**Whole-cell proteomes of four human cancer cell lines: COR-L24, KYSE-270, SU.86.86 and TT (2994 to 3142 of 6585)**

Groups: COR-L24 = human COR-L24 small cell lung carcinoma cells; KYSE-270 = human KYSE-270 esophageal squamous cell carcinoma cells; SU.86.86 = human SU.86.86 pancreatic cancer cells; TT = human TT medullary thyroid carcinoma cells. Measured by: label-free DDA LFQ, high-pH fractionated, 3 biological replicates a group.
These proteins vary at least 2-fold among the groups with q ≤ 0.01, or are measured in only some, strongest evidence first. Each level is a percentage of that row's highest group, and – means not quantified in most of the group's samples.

{"gene name": "PNPLA6", "description": "Patatin-like phospholipase domain-containing protein 6", "COR-L24": 25, "KYSE-270": 37, "SU.86.86": 39, "TT": 100}
{"gene name": "AARS1", "description": "Alanine--tRNA ligase, cytoplasmic", "COR-L24": 98, "KYSE-270": 45, "SU.86.86": 33, "TT": 100}
{"gene name": "MINK1", "description": "Misshapen-like kinase 1", "COR-L24": 67, "KYSE-270": 100, "SU.86.86": 16, "TT": 51}
{"gene name": "ABRACL", "description": "Costars family protein ABRACL", "COR-L24": 81, "KYSE-270": 100, "SU.86.86": 11, "TT": "–"}
{"gene name": "ETFA", "description": "Electron transfer flavoprotein subunit alpha, mitochondrial", "COR-L24": 30, "KYSE-270": 41, "SU.86.86": 38, "TT": 100}
{"gene name": "FHL2", "description": "Four and a half LIM domains protein 2", "COR-L24": 38, "KYSE-270": 20, "SU.86.86": 100, "TT": "–"}
{"gene name": "ERI3", "description": "ERI1 exoribonuclease 3", "COR-L24": 100, "KYSE-270": 26, "SU.86.86": 17, "TT": 34}
{"gene name": "PLPBP", "description": "Pyridoxal phosphate homeostasis protein", "COR-L24": 100, "KYSE-270": 51, "SU.86.86": 26, "TT": 43}
{"gene name": "MORC3", "description": "MORC family CW-type zinc finger protein 3", "COR-L24": 58, "KYSE-270": 100, "SU.86.86": 74, "TT": 18}
{"gene name": "CNN2", "description": "Calponin-2", "COR-L24": 22, "KYSE-270": 100, "SU.86.86": 98, "TT": "–"}
{"gene name": "KPNA6", "description": "Importin subunit alpha-7", "COR-L24": 100, "KYSE-270": 41, "SU.86.86": 41, "TT": 31}
{"gene name": "MSI2", "description": "RNA-binding protein Musashi homolog 2", "COR-L24": 66, "KYSE-270": 26, "SU.86.86": 22, "TT": 100}
{"gene name": "KHK", "description": "Ketohexokinase", "COR-L24": 100, "KYSE-270": 12, "SU.86.86": "–", "TT": 41}
{"gene name": "FABP5", "description": "Fatty acid-binding protein 5", "COR-L24": 27, "KYSE-270": 73, "SU.86.86": 100, "TT": 71}
{"gene name": "ESYT3", "description": "Extended synaptotagmin-3", "COR-L24": 11, "KYSE-270": 100, "SU.86.86": "–", "TT": "–"}
{"gene name": "EEF1E1", "description": "Eukaryotic translation elongation factor 1 epsilon-1", "COR-L24": 68, "KYSE-270": 56, "SU.86.86": 27, "TT": 100}
{"gene name": "LLGL1", "description": "Lethal(2) giant larvae protein homolog 1", "COR-L24": 44, "KYSE-270": 100, "SU.86.86": 54, "TT": 26}
{"gene name": "UTP15", "description": "U3 small nucleolar RNA-associated protein 15 homolog", "COR-L24": 25, "KYSE-270": 100, "SU.86.86": 96, "TT": 33}
{"gene name": "MRPS23", "description": "Small ribosomal subunit protein mS23", "COR-L24": 28, "KYSE-270": 100, "SU.86.86": 97, "TT": 57}
{"gene name": "AGFG1", "description": "Arf-GAP domain and FG repeat-containing protein 1", "COR-L24": 83, "KYSE-270": 27, "SU.86.86": 71, "TT": 100}
{"gene name": "NOLC1", "description": "Nucleolar and coiled-body phosphoprotein 1", "COR-L24": 23, "KYSE-270": 100, "SU.86.86": 52, "TT": 23}
{"gene name": "STXBP3", "description": "Syntaxin-binding protein 3", "COR-L24": 29, "KYSE-270": 100, "SU.86.86": 74, "TT": 34}
{"gene name": "TSPYL1", "description": "Testis-specific Y-encoded-like protein 1", "COR-L24": 19, "KYSE-270": 100, "SU.86.86": 39, "TT": 24}
{"gene name": "MEX3D", "description": "RNA-binding protein MEX3D", "COR-L24": 29, "KYSE-270": 53, "SU.86.86": 100, "TT": 67}
{"gene name": "OSBPL10", "description": "Oxysterol-binding protein-related protein 10", "COR-L24": "–", "KYSE-270": 20, "SU.86.86": 50, "TT": 100}
{"gene name": "GLCE", "description": "D-glucuronyl C5-epimerase", "COR-L24": 100, "KYSE-270": 28, "SU.86.86": 23, "TT": "–"}
{"gene name": "DVL2", "description": "Segment polarity protein dishevelled homolog DVL-2", "COR-L24": 100, "KYSE-270": 33, "SU.86.86": 33, "TT": 23}
{"gene name": "ZFYVE21", "description": "Zinc finger FYVE domain-containing protein 21", "COR-L24": 100, "KYSE-270": 41, "SU.86.86": 59, "TT": 13}
{"gene name": "P3H4", "description": "Endoplasmic reticulum protein SC65", "COR-L24": "–", "KYSE-270": 100, "SU.86.86": 24, "TT": 42}
{"gene name": "CASP4", "description": "Caspase-4", "COR-L24": "–", "KYSE-270": 17, "SU.86.86": 100, "TT": 28}
{"gene name": "CKAP2L", "description": "Cytoskeleton-associated protein 2-like", "COR-L24": 49, "KYSE-270": "–", "SU.86.86": 100, "TT": 5}
{"gene name": "RNF214", "description": "RING finger protein 214", "COR-L24": 100, "KYSE-270": 25, "SU.86.86": 44, "TT": 70}
{"gene name": "SNAPIN", "description": "SNARE-associated protein Snapin", "COR-L24": 100, "KYSE-270": 32, "SU.86.86": 21, "TT": 61}
{"gene name": "WFDC2", "description": "WAP four-disulfide core domain protein 2", "COR-L24": 8, "KYSE-270": 46, "SU.86.86": 100, "TT": 42}
{"gene name": "POLR1B", "description": "DNA-directed RNA polymerase I subunit RPA2", "COR-L24": 24, "KYSE-270": 100, "SU.86.86": 57, "TT": 38}
{"gene name": "DOCK9", "description": "Dedicator of cytokinesis protein 9", "COR-L24": 63, "KYSE-270": 27, "SU.86.86": 100, "TT": 70}
{"gene name": "RASSF7", "description": "Ras association domain-containing protein 7", "COR-L24": 91, "KYSE-270": "–", "SU.86.86": 100, "TT": 18}
{"gene name": "DERPC", "description": "Decreased expression in renal and prostate cancer protein", "COR-L24": 29, "KYSE-270": 23, "SU.86.86": 100, "TT": 40}
{"gene name": "LRCH4", "description": "Leucine-rich repeat and calponin homology domain-containing protein 4", "COR-L24": 35, "KYSE-270": 37, "SU.86.86": 100, "TT": 23}
{"gene name": "COX6B1", "description": "Cytochrome c oxidase subunit 6B1", "COR-L24": 25, "KYSE-270": 69, "SU.86.86": 100, "TT": 60}
{"gene name": "ZBTB8OS", "description": "Protein archease", "COR-L24": 100, "KYSE-270": "–", "SU.86.86": 17, "TT": 83}
{"gene name": "FBXO3", "description": "F-box only protein 3", "COR-L24": 78, "KYSE-270": 67, "SU.86.86": 21, "TT": 100}
{"gene name": "TAGLN2", "description": "Transgelin-2", "COR-L24": 25, "KYSE-270": 46, "SU.86.86": 38, "TT": 100}
{"gene name": "ARHGDIA", "description": "Rho GDP-dissociation inhibitor 1", "COR-L24": 69, "KYSE-270": 27, "SU.86.86": 35, "TT": 100}
{"gene name": "CD276", "description": "CD276 antigen", "COR-L24": 25, "KYSE-270": 65, "SU.86.86": 100, "TT": 58}
{"gene name": "WIZ", "description": "Protein Wiz", "COR-L24": 29, "KYSE-270": 100, "SU.86.86": 41, "TT": 52}
{"gene name": "PPP1CC", "description": "Serine/threonine-protein phosphatase PP1-gamma catalytic subunit", "COR-L24": 88, "KYSE-270": 100, "SU.86.86": 21, "TT": 35}
{"gene name": "NUDT19", "description": "Acyl-coenzyme A diphosphatase NUDT19", "COR-L24": 33, "KYSE-270": 26, "SU.86.86": 100, "TT": 58}
{"gene name": "FLII", "description": "Protein flightless-1 homolog", "COR-L24": 42, "KYSE-270": 32, "SU.86.86": 100, "TT": 69}
{"gene name": "ARL8A", "description": "ADP-ribosylation factor-like protein 8A", "COR-L24": 100, "KYSE-270": 20, "SU.86.86": 38, "TT": 79}
{"gene name": "DHRS13", "description": "Dehydrogenase/reductase SDR family member 13", "COR-L24": 37, "KYSE-270": 34, "SU.86.86": 26, "TT": 100}
{"gene name": "AMIGO1", "description": "Amphoterin-induced protein 1", "COR-L24": 100, "KYSE-270": 5, "SU.86.86": "–", "TT": "–"}
{"gene name": "VPS13B", "description": "Intermembrane lipid transfer protein VPS13B", "COR-L24": 100, "KYSE-270": 61, "SU.86.86": 16, "TT": 65}
{"gene name": "FAM210A", "description": "Protein FAM210A", "COR-L24": 46, "KYSE-270": 85, "SU.86.86": 100, "TT": 24}
{"gene name": "TRAPPC3", "description": "Trafficking protein particle complex subunit 3", "COR-L24": 100, "KYSE-270": 32, "SU.86.86": 30, "TT": 83}
{"gene name": "TRAPPC5", "description": "Trafficking protein particle complex subunit 5", "COR-L24": 70, "KYSE-270": 39, "SU.86.86": 26, "TT": 100}
{"gene name": "DDR1", "description": "Epithelial discoidin domain-containing receptor 1", "COR-L24": 100, "KYSE-270": 38, "SU.86.86": 28, "TT": 30}
{"gene name": "UBE2O", "description": "(E3-independent) E2 ubiquitin-conjugating enzyme", "COR-L24": 90, "KYSE-270": 100, "SU.86.86": 23, "TT": 78}
{"gene name": "PIK3R3", "description": "Phosphatidylinositol 3-kinase regulatory subunit gamma", "COR-L24": 100, "KYSE-270": 8, "SU.86.86": "–", "TT": "–"}
{"gene name": "RRP12", "description": "RRP12-like protein", "COR-L24": 28, "KYSE-270": 100, "SU.86.86": 56, "TT": 37}
{"gene name": "HNRNPH2", "description": "Heterogeneous nuclear ribonucleoprotein H2", "COR-L24": 48, "KYSE-270": 100, "SU.86.86": 28, "TT": 71}
{"gene name": "MTHFD1", "description": "C-1-tetrahydrofolate synthase, cytoplasmic", "COR-L24": 100, "KYSE-270": 60, "SU.86.86": 34, "TT": 36}
{"gene name": "AAAS", "description": "Aladin", "COR-L24": 37, "KYSE-270": 100, "SU.86.86": 97, "TT": 31}
{"gene name": "POR", "description": "NADPH--cytochrome P450 reductase", "COR-L24": 33, "KYSE-270": 53, "SU.86.86": 100, "TT": 80}
{"gene name": "TALDO1", "description": "Transaldolase", "COR-L24": 47, "KYSE-270": 28, "SU.86.86": 100, "TT": 74}
{"gene name": "GSN", "description": "Gelsolin", "COR-L24": 63, "KYSE-270": 44, "SU.86.86": 100, "TT": 29}
{"gene name": "DRG1", "description": "Developmentally-regulated GTP-binding protein 1", "COR-L24": 100, "KYSE-270": 29, "SU.86.86": 49, "TT": 42}
{"gene name": "MESD", "description": "LRP chaperone MESD", "COR-L24": 23, "KYSE-270": 40, "SU.86.86": 100, "TT": 81}
{"gene name": "CDK11B", "description": "Cyclin-dependent kinase 11B", "COR-L24": 34, "KYSE-270": 100, "SU.86.86": 83, "TT": 34}
{"gene name": "EXOSC2", "description": "Exosome complex component RRP4", "COR-L24": 34, "KYSE-270": 100, "SU.86.86": 65, "TT": 27}
{"gene name": "ATP5PD", "description": "ATP synthase peripheral stalk subunit d, mitochondrial", "COR-L24": 38, "KYSE-270": 63, "SU.86.86": 28, "TT": 100}
{"gene name": "PDE8A", "description": "High affinity cAMP-specific and IBMX-insensitive 3',5'-cyclic phosphodiesterase 8A", "COR-L24": "–", "KYSE-270": 21, "SU.86.86": 100, "TT": 12}
{"gene name": "FUT1", "description": "Galactoside alpha-(1,2)-fucosyltransferase 1", "COR-L24": 100, "KYSE-270": 8, "SU.86.86": 16, "TT": "–"}
{"gene name": "BABAM1", "description": "BRISC and BRCA1-A complex member 1", "COR-L24": 66, "KYSE-270": 35, "SU.86.86": 24, "TT": 100}
{"gene name": "TRPT1", "description": "tRNA 2'-phosphotransferase 1", "COR-L24": 100, "KYSE-270": 20, "SU.86.86": 32, "TT": 78}
{"gene name": "KCNK1", "description": "Potassium channel subfamily K member 1", "COR-L24": 13, "KYSE-270": "–", "SU.86.86": 100, "TT": "–"}
{"gene name": "CACUL1", "description": "CDK2-associated and cullin domain-containing protein 1", "COR-L24": 90, "KYSE-270": 100, "SU.86.86": 39, "TT": 19}
{"gene name": "L3MBTL4", "description": "Lethal(3)malignant brain tumor-like protein 4", "COR-L24": 100, "KYSE-270": 10, "SU.86.86": "–", "TT": 62}
{"gene name": "NAB2", "description": "NGFI-A-binding protein 2", "COR-L24": 35, "KYSE-270": 100, "SU.86.86": 17, "TT": 85}
{"gene name": "WDR45B", "description": "WD repeat domain phosphoinositide-interacting protein 3", "COR-L24": 100, "KYSE-270": 21, "SU.86.86": 26, "TT": 23}
{"gene name": "SNAP47", "description": "Synaptosomal-associated protein 47", "COR-L24": 100, "KYSE-270": 35, "SU.86.86": 14, "TT": 52}
{"gene name": "L1RE1", "description": "LINE-1 retrotransposable element ORF1 protein", "COR-L24": 28, "KYSE-270": 100, "SU.86.86": 34, "TT": 48}
{"gene name": "PACS2", "description": "Phosphofurin acidic cluster sorting protein 2", "COR-L24": 100, "KYSE-270": 16, "SU.86.86": 26, "TT": 85}
{"gene name": "SMS", "description": "Spermine synthase", "COR-L24": 100, "KYSE-270": 23, "SU.86.86": 29, "TT": 24}
{"gene name": "LGALSL", "description": "Galectin-related protein", "COR-L24": 100, "KYSE-270": 19, "SU.86.86": 18, "TT": 38}
{"gene name": "RPL36", "description": "Large ribosomal subunit protein eL36", "COR-L24": 26, "KYSE-270": 67, "SU.86.86": 100, "TT": 23}
{"gene name": "MYH9", "description": "Myosin-9", "COR-L24": 47, "KYSE-270": 37, "SU.86.86": 100, "TT": 52}
{"gene name": "TBK1", "description": "Serine/threonine-protein kinase TBK1", "COR-L24": 100, "KYSE-270": 24, "SU.86.86": 35, "TT": 54}
{"gene name": "CELF4", "description": "CUGBP Elav-like family member 4", "COR-L24": 13, "KYSE-270": "–", "SU.86.86": "–", "TT": 100}
{"gene name": "KIF18B", "description": "Kinesin-like protein KIF18B", "COR-L24": 32, "KYSE-270": 84, "SU.86.86": 100, "TT": 7}
{"gene name": "SLC2A10", "description": "Solute carrier family 2, facilitated glucose transporter member 10", "COR-L24": 8, "KYSE-270": 19, "SU.86.86": 100, "TT": "–"}
{"gene name": "ESRP1", "description": "Epithelial splicing regulatory protein 1", "COR-L24": 51, "KYSE-270": 93, "SU.86.86": 100, "TT": 33}
{"gene name": "GRN", "description": "Progranulin", "COR-L24": 100, "KYSE-270": 81, "SU.86.86": 30, "TT": 57}
{"gene name": "CNOT8", "description": "CCR4-NOT transcription complex subunit 8", "COR-L24": 32, "KYSE-270": 14, "SU.86.86": 32, "TT": 100}
{"gene name": "SPR", "description": "Sepiapterin reductase", "COR-L24": 58, "KYSE-270": 53, "SU.86.86": 23, "TT": 100}
{"gene name": "UQCC1", "description": "Ubiquinol-cytochrome c reductase complex assembly factor 1", "COR-L24": 25, "KYSE-270": 100, "SU.86.86": 65, "TT": 84}
{"gene name": "ATG13", "description": "Autophagy-related protein 13", "COR-L24": 100, "KYSE-270": 29, "SU.86.86": 31, "TT": 18}
{"gene name": "SYNJ2BP", "description": "Synaptojanin-2-binding protein", "COR-L24": 12, "KYSE-270": 100, "SU.86.86": 100, "TT": 65}
{"gene name": "DENR", "description": "Density-regulated protein", "COR-L24": 100, "KYSE-270": 29, "SU.86.86": 30, "TT": 74}
{"gene name": "PCSK9", "description": "Proprotein convertase subtilisin/kexin type 9", "COR-L24": 29, "KYSE-270": 100, "SU.86.86": 19, "TT": "–"}
{"gene name": "NOL4L", "description": "Nucleolar protein 4-like", "COR-L24": 27, "KYSE-270": 29, "SU.86.86": 100, "TT": 47}
{"gene name": "PRC1", "description": "Protein regulator of cytokinesis 1", "COR-L24": 81, "KYSE-270": 38, "SU.86.86": 100, "TT": 31}
{"gene name": "PAX6", "description": "Paired box protein Pax-6", "COR-L24": 100, "KYSE-270": 86, "SU.86.86": 35, "TT": 8}
{"gene name": "PDHX", "description": "Pyruvate dehydrogenase protein X component, mitochondrial", "COR-L24": 28, "KYSE-270": 48, "SU.86.86": 100, "TT": 61}
{"gene name": "CSTB", "description": "Cystatin-B", "COR-L24": 82, "KYSE-270": 26, "SU.86.86": 74, "TT": 100}
{"gene name": "ELP4", "description": "Elongator complex protein 4", "COR-L24": 100, "KYSE-270": 41, "SU.86.86": 16, "TT": 32}
{"gene name": "ANKRD11", "description": "Ankyrin repeat domain-containing protein 11", "COR-L24": 7, "KYSE-270": 18, "SU.86.86": 100, "TT": 53}
{"gene name": "MRPL53", "description": "Large ribosomal subunit protein mL53", "COR-L24": 28, "KYSE-270": 100, "SU.86.86": 95, "TT": 60}
{"gene name": "ACSS2", "description": "Acetyl-coenzyme A synthetase, cytoplasmic", "COR-L24": 100, "KYSE-270": 30, "SU.86.86": 26, "TT": 44}
{"gene name": "PCNA", "description": "Proliferating cell nuclear antigen", "COR-L24": 71, "KYSE-270": 100, "SU.86.86": 67, "TT": 32}
{"gene name": "OSTC", "description": "Oligosaccharyltransferase complex subunit OSTC", "COR-L24": 13, "KYSE-270": 13, "SU.86.86": 36, "TT": 100}
{"gene name": "GGA1", "description": "ADP-ribosylation factor-binding protein GGA1", "COR-L24": 100, "KYSE-270": 18, "SU.86.86": 48, "TT": 64}
{"gene name": "POP5", "description": "Ribonuclease P/MRP protein subunit POP5", "COR-L24": 37, "KYSE-270": 100, "SU.86.86": 73, "TT": 22}
{"gene name": "H1-10", "description": "Histone H1.10", "COR-L24": 99, "KYSE-270": 89, "SU.86.86": 25, "TT": 100}
{"gene name": "DHCR24", "description": "Delta(24)-sterol reductase", "COR-L24": 89, "KYSE-270": 46, "SU.86.86": 100, "TT": 28}
{"gene name": "ZNF217", "description": "Zinc finger protein 217", "COR-L24": 25, "KYSE-270": 31, "SU.86.86": 100, "TT": "–"}
{"gene name": "METTL16", "description": "RNA N(6)-adenosine-methyltransferase METTL16", "COR-L24": 38, "KYSE-270": 64, "SU.86.86": 100, "TT": 21}
{"gene name": "MICU1", "description": "Calcium uptake protein 1, mitochondrial", "COR-L24": 20, "KYSE-270": 79, "SU.86.86": 48, "TT": 100}
{"gene name": "SPC25", "description": "Kinetochore protein Spc25", "COR-L24": 100, "KYSE-270": 26, "SU.86.86": 23, "TT": 47}
{"gene name": "TOE1", "description": "Target of EGR1 protein 1", "COR-L24": 60, "KYSE-270": 100, "SU.86.86": 63, "TT": 27}
{"gene name": "CPNE1", "description": "Copine-1", "COR-L24": 100, "KYSE-270": 30, "SU.86.86": 58, "TT": 27}
{"gene name": "USP5", "description": "Ubiquitin carboxyl-terminal hydrolase 5", "COR-L24": 63, "KYSE-270": 38, "SU.86.86": 33, "TT": 100}
{"gene name": "IFT46", "description": "Intraflagellar transport protein 46 homolog", "COR-L24": 100, "KYSE-270": 67, "SU.86.86": 11, "TT": "–"}
{"gene name": "YIF1A", "description": "Protein YIF1A", "COR-L24": 36, "KYSE-270": 16, "SU.86.86": 27, "TT": 100}
{"gene name": "VAMP2", "description": "Vesicle-associated membrane protein 2", "COR-L24": 100, "KYSE-270": 32, "SU.86.86": 25, "TT": 79}
{"gene name": "MZT2A", "description": "Mitotic-spindle organizing protein 2A", "COR-L24": 77, "KYSE-270": 42, "SU.86.86": 21, "TT": 100}
{"gene name": "HAT1", "description": "Histone acetyltransferase type B catalytic subunit", "COR-L24": 74, "KYSE-270": 100, "SU.86.86": 45, "TT": 33}
{"gene name": "UBIAD1", "description": "UbiA prenyltransferase domain-containing protein 1", "COR-L24": 21, "KYSE-270": 100, "SU.86.86": 81, "TT": 58}
{"gene name": "RBM34", "description": "RNA-binding protein 34", "COR-L24": 31, "KYSE-270": 97, "SU.86.86": 100, "TT": 44}
{"gene name": "HADHA", "description": "Trifunctional enzyme subunit alpha, mitochondrial", "COR-L24": 38, "KYSE-270": 100, "SU.86.86": 91, "TT": 96}
{"gene name": "TTC13", "description": "Tetratricopeptide repeat protein 13", "COR-L24": 20, "KYSE-270": 60, "SU.86.86": 100, "TT": 96}
{"gene name": "UBQLN2", "description": "Ubiquilin-2", "COR-L24": 100, "KYSE-270": 60, "SU.86.86": 21, "TT": 32}
{"gene name": "MRPS28", "description": "Small ribosomal subunit protein bS1m", "COR-L24": 25, "KYSE-270": 100, "SU.86.86": 63, "TT": 31}
{"gene name": "MYLK", "description": "Myosin light chain kinase, smooth muscle", "COR-L24": 38, "KYSE-270": 94, "SU.86.86": 28, "TT": 100}
{"gene name": "POLR1G", "description": "DNA-directed RNA polymerase I subunit RPA34", "COR-L24": 29, "KYSE-270": 100, "SU.86.86": 46, "TT": 26}
{"gene name": "GANAB", "description": "Neutral alpha-glucosidase AB", "COR-L24": 35, "KYSE-270": 52, "SU.86.86": 55, "TT": 100}
{"gene name": "CD40", "description": "Tumor necrosis factor receptor superfamily member 5", "COR-L24": "–", "KYSE-270": 25, "SU.86.86": 100, "TT": "–"}
{"gene name": "NKAP", "description": "NF-kappa-B-activating protein", "COR-L24": 42, "KYSE-270": 100, "SU.86.86": 69, "TT": 26}
{"gene name": "HSPH1", "description": "Heat shock protein 105 kDa", "COR-L24": 32, "KYSE-270": 100, "SU.86.86": 43, "TT": 83}
{"gene name": "USP3", "description": "Ubiquitin carboxyl-terminal hydrolase 3", "COR-L24": 48, "KYSE-270": 100, "SU.86.86": 89, "TT": 27}
{"gene name": "ACADM", "description": "Medium-chain specific acyl-CoA dehydrogenase, mitochondrial", "COR-L24": 28, "KYSE-270": 100, "SU.86.86": 89, "TT": 43}
{"gene name": "CLPTM1L", "description": "Lipid scramblase CLPTM1L", "COR-L24": 22, "KYSE-270": 33, "SU.86.86": 55, "TT": 100}
{"gene name": "MYOF", "description": "Myoferlin", "COR-L24": "–", "KYSE-270": 29, "SU.86.86": 100, "TT": "–"}
{"gene name": "EIF1AD", "description": "Probable RNA-binding protein EIF1AD", "COR-L24": 100, "KYSE-270": 28, "SU.86.86": 24, "TT": 61}
{"gene name": "PNMA1", "description": "Paraneoplastic antigen Ma1", "COR-L24": 40, "KYSE-270": 10, "SU.86.86": "–", "TT": 100}
{"gene name": "NDC1", "description": "Nucleoporin NDC1", "COR-L24": 32, "KYSE-270": 100, "SU.86.86": 77, "TT": 35}
{"gene name": "ARMCX2", "description": "Armadillo repeat-containing X-linked protein 2", "COR-L24": "–", "KYSE-270": "–", "SU.86.86": 23, "TT": 100}
{"gene name": "RPS6KB1", "description": "Ribosomal protein S6 kinase beta-1", "COR-L24": 100, "KYSE-270": 32, "SU.86.86": 18, "TT": 78}
{"gene name": "UBE2K", "description": "Ubiquitin-conjugating enzyme E2 K", "COR-L24": 53, "KYSE-270": 27, "SU.86.86": 67, "TT": 100}